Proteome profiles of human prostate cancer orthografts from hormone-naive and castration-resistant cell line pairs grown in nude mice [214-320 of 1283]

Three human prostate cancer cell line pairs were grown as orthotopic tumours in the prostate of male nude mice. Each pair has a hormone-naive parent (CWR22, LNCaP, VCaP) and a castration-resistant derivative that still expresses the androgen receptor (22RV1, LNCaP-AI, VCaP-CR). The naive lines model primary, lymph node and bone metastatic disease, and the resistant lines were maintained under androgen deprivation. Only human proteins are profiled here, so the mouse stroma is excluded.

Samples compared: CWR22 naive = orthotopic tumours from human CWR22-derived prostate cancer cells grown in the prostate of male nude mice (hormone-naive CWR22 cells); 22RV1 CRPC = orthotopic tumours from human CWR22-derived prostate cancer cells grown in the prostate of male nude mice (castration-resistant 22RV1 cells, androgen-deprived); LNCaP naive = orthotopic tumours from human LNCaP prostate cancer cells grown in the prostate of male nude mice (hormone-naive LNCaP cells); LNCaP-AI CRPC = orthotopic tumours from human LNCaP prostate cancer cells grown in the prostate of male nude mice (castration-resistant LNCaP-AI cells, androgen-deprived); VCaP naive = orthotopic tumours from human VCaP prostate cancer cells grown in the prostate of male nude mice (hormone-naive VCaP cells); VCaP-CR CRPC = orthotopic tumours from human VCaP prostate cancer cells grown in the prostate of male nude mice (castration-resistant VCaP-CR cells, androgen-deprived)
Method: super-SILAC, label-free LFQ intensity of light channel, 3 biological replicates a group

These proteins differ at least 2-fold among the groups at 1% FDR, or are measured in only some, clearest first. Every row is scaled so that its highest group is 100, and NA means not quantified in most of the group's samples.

Ubiquitin carboxyl-terminal hydrolase 48 (USP48): CWR22 naive = 12, 22RV1 CRPC = 39, LNCaP naive = NA, LNCaP-AI CRPC = 6, VCaP naive = 100, VCaP-CR CRPC = 45; Ferritin heavy chain (FTH1): CWR22 naive = 15, 22RV1 CRPC = 14, LNCaP naive = 68, LNCaP-AI CRPC = 100, VCaP naive = 18, VCaP-CR CRPC = 24; NmrA-like family domain-containing protein 1 (NMRAL1): CWR22 naive = 34, 22RV1 CRPC = 46, LNCaP naive = 92, LNCaP-AI CRPC = 100, VCaP naive = 11, VCaP-CR CRPC = 27; Sorting nexin-9 (SNX9): CWR22 naive = 85, 22RV1 CRPC = 100, LNCaP naive = NA, LNCaP-AI CRPC = 7, VCaP naive = 29, VCaP-CR CRPC = 35; Transmembrane protein 94 (TMEM94): CWR22 naive = 44, 22RV1 CRPC = NA, LNCaP naive = NA, LNCaP-AI CRPC = 6, VCaP naive = 93, VCaP-CR CRPC = 100; DDB1- and CUL4-associated factor 16 (DCAF16): CWR22 naive = 25, 22RV1 CRPC = 13, LNCaP naive = 19, LNCaP-AI CRPC = 14, VCaP naive = 66, VCaP-CR CRPC = 100; Purine nucleoside phosphorylase (PNP): CWR22 naive = 55, 22RV1 CRPC = 43, LNCaP naive = 100, LNCaP-AI CRPC = 88, VCaP naive = 20, VCaP-CR CRPC = 19; Protein FAM162A (FAM162A): CWR22 naive = 85, 22RV1 CRPC = 53, LNCaP naive = 100, LNCaP-AI CRPC = 64, VCaP naive = 25, VCaP-CR CRPC = 11; Core histone macro-H2A.2 (MACROH2A2): CWR22 naive = 11, 22RV1 CRPC = 29, LNCaP naive = 14, LNCaP-AI CRPC = 5, VCaP naive = 38, VCaP-CR CRPC = 100; Isovaleryl-CoA dehydrogenase, mitochondrial (IVD): CWR22 naive = 100, 22RV1 CRPC = 26, LNCaP naive = 38, LNCaP-AI CRPC = 13, VCaP naive = 45, VCaP-CR CRPC = 57; Ribosome quality control complex subunit TCF25 (TCF25): CWR22 naive = 32, 22RV1 CRPC = 89, LNCaP naive = 83, LNCaP-AI CRPC = 100, VCaP naive = 10, VCaP-CR CRPC = NA; Methionine--tRNA ligase, mitochondrial (MARS2): CWR22 naive = 100, 22RV1 CRPC = 44, LNCaP naive = 52, LNCaP-AI CRPC = 12, VCaP naive = 9, VCaP-CR CRPC = 11; 5'(3')-deoxyribonucleotidase, cytosolic type (NT5C): CWR22 naive = 71, 22RV1 CRPC = 100, LNCaP naive = 31, LNCaP-AI CRPC = 50, VCaP naive = 13, VCaP-CR CRPC = 13; ADP-ribose pyrophosphatase, mitochondrial (NUDT9): CWR22 naive = 17, 22RV1 CRPC = 23, LNCaP naive = 100, LNCaP-AI CRPC = 82, VCaP naive = 42, VCaP-CR CRPC = 50; Cordon-bleu protein-like 1 (COBLL1): CWR22 naive = 18, 22RV1 CRPC = 13, LNCaP naive = 53, LNCaP-AI CRPC = 42, VCaP naive = 66, VCaP-CR CRPC = 100; UPF0598 protein C8orf82 (C8orf82): CWR22 naive = 88, 22RV1 CRPC = 100, LNCaP naive = 27, LNCaP-AI CRPC = 60, VCaP naive = 15, VCaP-CR CRPC = 24; Nischarin (NISCH): CWR22 naive = 12, 22RV1 CRPC = 10, LNCaP naive = 19, LNCaP-AI CRPC = 11, VCaP naive = 56, VCaP-CR CRPC = 100; SUMO-activating enzyme subunit 2 (UBA2): CWR22 naive = 65, 22RV1 CRPC = 52, LNCaP naive = 19, LNCaP-AI CRPC = 24, VCaP naive = 100, VCaP-CR CRPC = 82; Lymphokine-activated killer T-cell-originated protein kinase (PBK): CWR22 naive = 100, 22RV1 CRPC = 67, LNCaP naive = 62, LNCaP-AI CRPC = 77, VCaP naive = 26, VCaP-CR CRPC = 14; Laminin subunit gamma-1 (LAMC1): CWR22 naive = 13, 22RV1 CRPC = 25, LNCaP naive = 100, LNCaP-AI CRPC = 42, VCaP naive = 37, VCaP-CR CRPC = 18.
Delta(24)-sterol reductase (DHCR24): CWR22 naive = 100, 22RV1 CRPC = 11, LNCaP naive = 48, LNCaP-AI CRPC = 19, VCaP naive = 24, VCaP-CR CRPC = 11; TOM1-like protein 1 (TOM1L1): CWR22 naive = 21, 22RV1 CRPC = 15, LNCaP naive = 33, LNCaP-AI CRPC = 28, VCaP naive = 100, VCaP-CR CRPC = 92; Delta(14)-sterol reductase LBR (LBR): CWR22 naive = 25, 22RV1 CRPC = 23, LNCaP naive = 14, LNCaP-AI CRPC = 24, VCaP naive = 100, VCaP-CR CRPC = 55; Brefeldin A-inhibited guanine nucleotide-exchange protein 1 (ARFGEF1): CWR22 naive = 16, 22RV1 CRPC = 100, LNCaP naive = 25, LNCaP-AI CRPC = 15, VCaP naive = 28, VCaP-CR CRPC = 40; Superkiller complex protein 3 (SKIC3): CWR22 naive = 20, 22RV1 CRPC = 12, LNCaP naive = 21, LNCaP-AI CRPC = 27, VCaP naive = 79, VCaP-CR CRPC = 100; Tubulin--tyrosine ligase-like protein 12 (TTLL12): CWR22 naive = 27, 22RV1 CRPC = 23, LNCaP naive = 65, LNCaP-AI CRPC = 36, VCaP naive = 83, VCaP-CR CRPC = 100; Polypeptide N-acetylgalactosaminyltransferase 3 (GALNT3): CWR22 naive = 13, 22RV1 CRPC = 14, LNCaP naive = 46, LNCaP-AI CRPC = 100, VCaP naive = 81, VCaP-CR CRPC = 47; Probable D-lactate dehydrogenase, mitochondrial (LDHD): CWR22 naive = 22, 22RV1 CRPC = 19, LNCaP naive = 100, LNCaP-AI CRPC = 97, VCaP naive = NA, VCaP-CR CRPC = 11; Endoplasmic reticulum transmembrane helix translocase (ATP13A1): CWR22 naive = 68, 22RV1 CRPC = 100, LNCaP naive = 31, LNCaP-AI CRPC = 26, VCaP naive = 25, VCaP-CR CRPC = 13; Catechol O-methyltransferase domain-containing protein 1 (COMTD1): CWR22 naive = 76, 22RV1 CRPC = 100, LNCaP naive = NA, LNCaP-AI CRPC = 92, VCaP naive = 11, VCaP-CR CRPC = 7; Multidrug resistance-associated protein 1 (ABCC1): CWR22 naive = 14, 22RV1 CRPC = 27, LNCaP naive = 100, LNCaP-AI CRPC = 16, VCaP naive = 23, VCaP-CR CRPC = 11; Thymidine kinase, cytosolic (TK1): CWR22 naive = 15, 22RV1 CRPC = 27, LNCaP naive = NA, LNCaP-AI CRPC = 100, VCaP naive = 12, VCaP-CR CRPC = 7; 5-formyltetrahydrofolate cyclo-ligase (MTHFS): CWR22 naive = 22, 22RV1 CRPC = 25, LNCaP naive = 66, LNCaP-AI CRPC = 42, VCaP naive = 100, VCaP-CR CRPC = 91; Transcription factor A, mitochondrial (TFAM): CWR22 naive = 23, 22RV1 CRPC = 26, LNCaP naive = 29, LNCaP-AI CRPC = 27, VCaP naive = 69, VCaP-CR CRPC = 100; Plastin-3 (PLS3): CWR22 naive = 84, 22RV1 CRPC = 100, LNCaP naive = 48, LNCaP-AI CRPC = NA, VCaP naive = 11, VCaP-CR CRPC = 8; Nuclear speckle splicing regulatory protein 1 (NSRP1): CWR22 naive = 14, 22RV1 CRPC = 11, LNCaP naive = 22, LNCaP-AI CRPC = 13, VCaP naive = 99, VCaP-CR CRPC = 100; Amino acid transporter heavy chain SLC3A2 (SLC3A2): CWR22 naive = 46, 22RV1 CRPC = 100, LNCaP naive = 46, LNCaP-AI CRPC = 79, VCaP naive = 22, VCaP-CR CRPC = 23; Serine dehydratase-like (SDSL): CWR22 naive = 69, 22RV1 CRPC = 100, LNCaP naive = 35, LNCaP-AI CRPC = 48, VCaP naive = 16, VCaP-CR CRPC = 30; Sideroflexin-2 (SFXN2): CWR22 naive = NA, 22RV1 CRPC = 12, LNCaP naive = 56, LNCaP-AI CRPC = 41, VCaP naive = 80, VCaP-CR CRPC = 100; DNA ligase 3 (LIG3): CWR22 naive = 42, 22RV1 CRPC = 45, LNCaP naive = 23, LNCaP-AI CRPC = 26, VCaP naive = 95, VCaP-CR CRPC = 100.
Adipogenesis regulatory factor (ADIRF): CWR22 naive = 32, 22RV1 CRPC = 14, LNCaP naive = 14, LNCaP-AI CRPC = 9, VCaP naive = 100, VCaP-CR CRPC = 55; TBC1 domain family member 4 (TBC1D4): CWR22 naive = 61, 22RV1 CRPC = 41, LNCaP naive = 53, LNCaP-AI CRPC = 12, VCaP naive = 37, VCaP-CR CRPC = 100; Integrin alpha-6 (ITGA6): CWR22 naive = 16, 22RV1 CRPC = 25, LNCaP naive = 83, LNCaP-AI CRPC = 54, VCaP naive = 100, VCaP-CR CRPC = 76; Oxaloacetate tautomerase FAHD1, mitochondrial (FAHD1): CWR22 naive = 41, 22RV1 CRPC = 31, LNCaP naive = 100, LNCaP-AI CRPC = 83, VCaP naive = 18, VCaP-CR CRPC = 16; Sorbitol dehydrogenase (SORD): CWR22 naive = 47, 22RV1 CRPC = 16, LNCaP naive = 100, LNCaP-AI CRPC = 54, VCaP naive = 41, VCaP-CR CRPC = 46; Peroxiredoxin-5, mitochondrial (PRDX5): CWR22 naive = 17, 22RV1 CRPC = 20, LNCaP naive = 39, LNCaP-AI CRPC = 28, VCaP naive = 91, VCaP-CR CRPC = 100; Methanethiol oxidase (SELENBP1): CWR22 naive = 19, 22RV1 CRPC = 12, LNCaP naive = 100, LNCaP-AI CRPC = 88, VCaP naive = 26, VCaP-CR CRPC = 21; Propionyl-CoA carboxylase alpha chain, mitochondrial (PCCA): CWR22 naive = 44, 22RV1 CRPC = 17, LNCaP naive = 23, LNCaP-AI CRPC = 25, VCaP naive = 100, VCaP-CR CRPC = 89; Pyruvate carboxylase, mitochondrial (PC): CWR22 naive = 68, 22RV1 CRPC = 17, LNCaP naive = 70, LNCaP-AI CRPC = 49, VCaP naive = 100, VCaP-CR CRPC = 73; NHL repeat-containing protein 2 (NHLRC2): CWR22 naive = 91, 22RV1 CRPC = 56, LNCaP naive = 45, LNCaP-AI CRPC = 21, VCaP naive = 100, VCaP-CR CRPC = 93; Glyoxalase domain-containing protein 4 (GLOD4): CWR22 naive = 21, 22RV1 CRPC = 21, LNCaP naive = 27, LNCaP-AI CRPC = 27, VCaP naive = 74, VCaP-CR CRPC = 100; Histone-lysine N-methyltransferase EHMT2 (EHMT2): CWR22 naive = 20, 22RV1 CRPC = 29, LNCaP naive = 30, LNCaP-AI CRPC = 32, VCaP naive = 88, VCaP-CR CRPC = 100; Fructosamine-3-kinase (FN3K): CWR22 naive = 69, 22RV1 CRPC = 100, LNCaP naive = 15, LNCaP-AI CRPC = NA, VCaP naive = 70, VCaP-CR CRPC = 76; Thymidine phosphorylase (TYMP): CWR22 naive = 52, 22RV1 CRPC = 48, LNCaP naive = 100, LNCaP-AI CRPC = 52, VCaP naive = 11, VCaP-CR CRPC = NA; Glutathione S-transferase LANCL1 (LANCL1): CWR22 naive = 39, 22RV1 CRPC = 37, LNCaP naive = 20, LNCaP-AI CRPC = 11, VCaP naive = 77, VCaP-CR CRPC = 100; 2,4-dienoyl-CoA reductase [(3E)-enoyl-CoA-producing], mitochondrial (DECR1): CWR22 naive = 87, 22RV1 CRPC = 100, LNCaP naive = 20, LNCaP-AI CRPC = 43, VCaP naive = 21, VCaP-CR CRPC = 27; Hypoxanthine-guanine phosphoribosyltransferase (HPRT1): CWR22 naive = 30, 22RV1 CRPC = 80, LNCaP naive = 11, LNCaP-AI CRPC = NA, VCaP naive = 100, VCaP-CR CRPC = 97; NADH dehydrogenase [ubiquinone] 1 beta subcomplex subunit 7 (NDUFB7): CWR22 naive = 100, 22RV1 CRPC = 39, LNCaP naive = 13, LNCaP-AI CRPC = 87, VCaP naive = 28, VCaP-CR CRPC = 23; Glycogen [starch] synthase, muscle (GYS1): CWR22 naive = 71, 22RV1 CRPC = 89, LNCaP naive = 40, LNCaP-AI CRPC = 10, VCaP naive = 80, VCaP-CR CRPC = 100; Nuclear cap-binding protein subunit 3 (NCBP3): CWR22 naive = 7, 22RV1 CRPC = 15, LNCaP naive = 23, LNCaP-AI CRPC = 25, VCaP naive = 57, VCaP-CR CRPC = 100.
Protein virilizer homolog (VIRMA): CWR22 naive = 32, 22RV1 CRPC = 73, LNCaP naive = 35, LNCaP-AI CRPC = 15, VCaP naive = 94, VCaP-CR CRPC = 100; Mitochondrial carrier homolog 2 (MTCH2): CWR22 naive = 77, 22RV1 CRPC = 52, LNCaP naive = 69, LNCaP-AI CRPC = 100, VCaP naive = 10, VCaP-CR CRPC = 9; Protein SCO2 homolog, mitochondrial (SCO2): CWR22 naive = 100, 22RV1 CRPC = 74, LNCaP naive = 59, LNCaP-AI CRPC = 58, VCaP naive = 14, VCaP-CR CRPC = 22; D-glutamate cyclase, mitochondrial (DGLUCY): CWR22 naive = NA, 22RV1 CRPC = 8, LNCaP naive = 100, LNCaP-AI CRPC = 52, VCaP naive = 13, VCaP-CR CRPC = 15; Lambda-crystallin homolog (CRYL1): CWR22 naive = 21, 22RV1 CRPC = 25, LNCaP naive = 17, LNCaP-AI CRPC = 100, VCaP naive = 29, VCaP-CR CRPC = 46; Propionyl-CoA carboxylase beta chain, mitochondrial (PCCB): CWR22 naive = 40, 22RV1 CRPC = 23, LNCaP naive = 31, LNCaP-AI CRPC = 23, VCaP naive = 76, VCaP-CR CRPC = 100; Enoyl-CoA hydratase domain-containing protein 3, mitochondrial (ECHDC3): CWR22 naive = 13, 22RV1 CRPC = 19, LNCaP naive = 100, LNCaP-AI CRPC = 83, VCaP naive = 36, VCaP-CR CRPC = 56; Threonine synthase-like 1 (THNSL1): CWR22 naive = 79, 22RV1 CRPC = 100, LNCaP naive = 90, LNCaP-AI CRPC = 98, VCaP naive = 17, VCaP-CR CRPC = 42; Long-chain-fatty-acid--CoA ligase 1 (ACSL1): CWR22 naive = 35, 22RV1 CRPC = 23, LNCaP naive = 35, LNCaP-AI CRPC = 100, VCaP naive = 29, VCaP-CR CRPC = 71; Nucleosome-remodeling factor subunit BPTF (BPTF): CWR22 naive = 11, 22RV1 CRPC = 19, LNCaP naive = 16, LNCaP-AI CRPC = 14, VCaP naive = 65, VCaP-CR CRPC = 100; Inverted formin-2 (INF2): CWR22 naive = 24, 22RV1 CRPC = 100, LNCaP naive = 30, LNCaP-AI CRPC = 14, VCaP naive = 83, VCaP-CR CRPC = 52; Lipoma-preferred partner (LPP): CWR22 naive = 24, 22RV1 CRPC = 29, LNCaP naive = 82, LNCaP-AI CRPC = 100, VCaP naive = 33, VCaP-CR CRPC = 22; Phosphopentomutase (PGM2): CWR22 naive = 21, 22RV1 CRPC = 23, LNCaP naive = 100, LNCaP-AI CRPC = 87, VCaP naive = 28, VCaP-CR CRPC = 47; DNA mismatch repair protein Msh2 (MSH2): CWR22 naive = 14, 22RV1 CRPC = 8, LNCaP naive = NA, LNCaP-AI CRPC = 8, VCaP naive = 76, VCaP-CR CRPC = 100; Liprin-beta-2 (PPFIBP2): CWR22 naive = 11, 22RV1 CRPC = 9, LNCaP naive = 100, LNCaP-AI CRPC = 30, VCaP naive = 33, VCaP-CR CRPC = 60; Metalloreductase STEAP3 (STEAP3): CWR22 naive = NA, 22RV1 CRPC = NA, LNCaP naive = 28, LNCaP-AI CRPC = 100, VCaP naive = 22, VCaP-CR CRPC = 11; Aspartyl/asparaginyl beta-hydroxylase (ASPH): CWR22 naive = 20, 22RV1 CRPC = 54, LNCaP naive = 100, LNCaP-AI CRPC = 71, VCaP naive = 94, VCaP-CR CRPC = 46; Phosphoenolpyruvate carboxykinase [GTP], mitochondrial (PCK2): CWR22 naive = 69, 22RV1 CRPC = 50, LNCaP naive = 100, LNCaP-AI CRPC = 80, VCaP naive = 36, VCaP-CR CRPC = 11; Very long chain fatty acid elongase 1 (ELOVL1): CWR22 naive = 25, 22RV1 CRPC = 44, LNCaP naive = NA, LNCaP-AI CRPC = 100, VCaP naive = 14, VCaP-CR CRPC = 11; Lysophospholipase-like protein 1 (LYPLAL1): CWR22 naive = 37, 22RV1 CRPC = 30, LNCaP naive = 100, LNCaP-AI CRPC = 55, VCaP naive = 18, VCaP-CR CRPC = 29.
Endonuclease/exonuclease/phosphatase family domain-containing protein 1 (EEPD1): CWR22 naive = 19, 22RV1 CRPC = 39, LNCaP naive = 93, LNCaP-AI CRPC = 100, VCaP naive = 16, VCaP-CR CRPC = 14; Kinesin light chain 2 (KLC2): CWR22 naive = 100, 22RV1 CRPC = 54, LNCaP naive = 29, LNCaP-AI CRPC = 15, VCaP naive = 76, VCaP-CR CRPC = 57; Hydroxymethylglutaryl-CoA synthase, mitochondrial (HMGCS2): CWR22 naive = 47, 22RV1 CRPC = 11, LNCaP naive = 33, LNCaP-AI CRPC = 10, VCaP naive = 100, VCaP-CR CRPC = 15; UDP-glucose 6-dehydrogenase (UGDH): CWR22 naive = 43, 22RV1 CRPC = 28, LNCaP naive = 22, LNCaP-AI CRPC = 26, VCaP naive = 52, VCaP-CR CRPC = 100; Gamma-enolase (ENO2): CWR22 naive = 62, 22RV1 CRPC = 100, LNCaP naive = 16, LNCaP-AI CRPC = 33, VCaP naive = NA, VCaP-CR CRPC = 16; Inosine triphosphate pyrophosphatase (ITPA): CWR22 naive = 58, 22RV1 CRPC = 100, LNCaP naive = 17, LNCaP-AI CRPC = 18, VCaP naive = 87, VCaP-CR CRPC = 85; Alanine aminotransferase 2 (GPT2): CWR22 naive = 100, 22RV1 CRPC = 42, LNCaP naive = 47, LNCaP-AI CRPC = 55, VCaP naive = 18, VCaP-CR CRPC = 17; N-acylneuraminate cytidylyltransferase (CMAS): CWR22 naive = 100, 22RV1 CRPC = 36, LNCaP naive = 29, LNCaP-AI CRPC = 47, VCaP naive = 22, VCaP-CR CRPC = 18; Argininosuccinate synthase (ASS1): CWR22 naive = 9, 22RV1 CRPC = 37, LNCaP naive = 100, LNCaP-AI CRPC = 89, VCaP naive = NA, VCaP-CR CRPC = 24; Isoleucine--tRNA ligase, mitochondrial (IARS2): CWR22 naive = 100, 22RV1 CRPC = 83, LNCaP naive = 45, LNCaP-AI CRPC = 27, VCaP naive = 37, VCaP-CR CRPC = 31; Ribose-phosphate pyrophosphokinase 2 (PRPS2): CWR22 naive = 100, 22RV1 CRPC = NA, LNCaP naive = 25, LNCaP-AI CRPC = NA, VCaP naive = 9, VCaP-CR CRPC = 5; Tumor necrosis factor receptor type 1-associated DEATH domain protein (TRADD): CWR22 naive = 34, 22RV1 CRPC = 29, LNCaP naive = 100, LNCaP-AI CRPC = 43, VCaP naive = 16, VCaP-CR CRPC = 13; Endoribonuclease LACTB2 (LACTB2): CWR22 naive = 68, 22RV1 CRPC = 100, LNCaP naive = 56, LNCaP-AI CRPC = 97, VCaP naive = 25, VCaP-CR CRPC = 23; Aldehyde dehydrogenase X, mitochondrial (ALDH1B1): CWR22 naive = 33, 22RV1 CRPC = 21, LNCaP naive = 71, LNCaP-AI CRPC = 71, VCaP naive = 97, VCaP-CR CRPC = 100; Farnesyl pyrophosphate synthase (FDPS): CWR22 naive = 76, 22RV1 CRPC = 100, LNCaP naive = 33, LNCaP-AI CRPC = 35, VCaP naive = 35, VCaP-CR CRPC = 19; Mitochondrial intermediate peptidase (MIPEP): CWR22 naive = 51, 22RV1 CRPC = 48, LNCaP naive = 73, LNCaP-AI CRPC = 100, VCaP naive = 18, VCaP-CR CRPC = 25; DNA repair protein XRCC1 (XRCC1): CWR22 naive = 51, 22RV1 CRPC = 42, LNCaP naive = 25, LNCaP-AI CRPC = 18, VCaP naive = 75, VCaP-CR CRPC = 100; Pyridoxal phosphate homeostasis protein (PLPBP): CWR22 naive = 26, 22RV1 CRPC = 31, LNCaP naive = 19, LNCaP-AI CRPC = 15, VCaP naive = 89, VCaP-CR CRPC = 100; Transport and Golgi organization protein 1 homolog (MIA3): CWR22 naive = 33, 22RV1 CRPC = 31, LNCaP naive = 68, LNCaP-AI CRPC = 100, VCaP naive = 28, VCaP-CR CRPC = 26; Retinol dehydrogenase 11 (RDH11): CWR22 naive = 62, 22RV1 CRPC = 43, LNCaP naive = 88, LNCaP-AI CRPC = 100, VCaP naive = 17, VCaP-CR CRPC = 23.
CTP synthase 2 (CTPS2): CWR22 naive = 28, 22RV1 CRPC = 31, LNCaP naive = 54, LNCaP-AI CRPC = 20, VCaP naive = 100, VCaP-CR CRPC = 67; Mesencephalic astrocyte-derived neurotrophic factor (MANF): CWR22 naive = 24, 22RV1 CRPC = 52, LNCaP naive = 24, LNCaP-AI CRPC = 100, VCaP naive = 34, VCaP-CR CRPC = 17; Dihydropyrimidinase-related protein 2 (DPYSL2): CWR22 naive = 89, 22RV1 CRPC = 100, LNCaP naive = 16, LNCaP-AI CRPC = 78, VCaP naive = 14, VCaP-CR CRPC = 12; Annexin A1 (ANXA1): CWR22 naive = 13, 22RV1 CRPC = 20, LNCaP naive = 77, LNCaP-AI CRPC = 30, VCaP naive = 66, VCaP-CR CRPC = 100; Dynamin-like GTPase OPA1, mitochondrial (OPA1): CWR22 naive = 22, 22RV1 CRPC = 31, LNCaP naive = 97, LNCaP-AI CRPC = 100, VCaP naive = 66, VCaP-CR CRPC = 87; Eukaryotic translation elongation factor 1 epsilon-1 (EEF1E1): CWR22 naive = 75, 22RV1 CRPC = 66, LNCaP naive = 100, LNCaP-AI CRPC = 64, VCaP naive = 33, VCaP-CR CRPC = 25; BRI3-binding protein (BRI3BP): CWR22 naive = 46, 22RV1 CRPC = 54, LNCaP naive = 28, LNCaP-AI CRPC = 100, VCaP naive = 32, VCaP-CR CRPC = 12.